# Metabolites across colloform, pustular and smooth stromatolite-forming microbial mats from Shark Bay, Western Australia (LC-MS negative mode)

Colloform, pustular and smooth microbial mats, three community types that build stromatolites, were sampled from Hamelin Pool, a hypersaline part of Shark Bay, Western Australia. The mats were stored in RNAlater, frozen, and analysed by reversed-phase LC-MS in negative ion mode. This mode suits acidic metabolites such as organic acids and sugar acids.

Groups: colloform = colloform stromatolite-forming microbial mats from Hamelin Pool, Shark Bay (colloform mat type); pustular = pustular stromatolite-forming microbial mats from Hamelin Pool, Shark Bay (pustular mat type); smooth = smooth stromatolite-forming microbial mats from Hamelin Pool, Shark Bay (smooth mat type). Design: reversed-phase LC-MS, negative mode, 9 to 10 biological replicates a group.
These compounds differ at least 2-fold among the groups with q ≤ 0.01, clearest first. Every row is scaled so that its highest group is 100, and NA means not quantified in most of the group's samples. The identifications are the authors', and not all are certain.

- Guanosine — colloform = 21, pustular = 100, smooth = <1
- Malic acid — colloform = 100, pustular = 19, smooth = 93
- Sulfoacetaldehyde — colloform = 100, pustular = 13, smooth = 71
- Gluconic acid or Gulonolactone — colloform = 29, pustular = 100, smooth = 22
- N-Methylglutamic acid — colloform = 79, pustular = 14, smooth = 100
- N-Acetylleucine — colloform = 40, pustular = 100, smooth = 11
- Guanine — colloform = 84, pustular = 24, smooth = 100
- Ethylmalonic acid — colloform = 100, pustular = 30, smooth = 95
- Xanthine — colloform = 100, pustular = 42, smooth = 84
- Uric acid — colloform = 100, pustular = 28, smooth = 42
- Adenine — colloform = 74, pustular = 33, smooth = 100
- Deoxyuridine — colloform = 100, pustular = 41, smooth = 79
- Disaccharide — colloform = 44, pustular = 100, smooth = 48
- Hexose — colloform = 46, pustular = 100, smooth = 47
- Succinic acid — colloform = 95, pustular = 49, smooth = 100

In the pustular mat, malate, succinate, sulfoacetaldehyde and the purine bases guanine, adenine and xanthine are lower than in the other two mats. Guanosine, gluconic acid or gulonolactone, N-acetylleucine, a hexose and a disaccharide are highest there. Guanosine is barely detected in the smooth mat. The samples were preserved in RNAlater, a reagent made for RNA rather than metabolites, which may have altered some metabolite levels.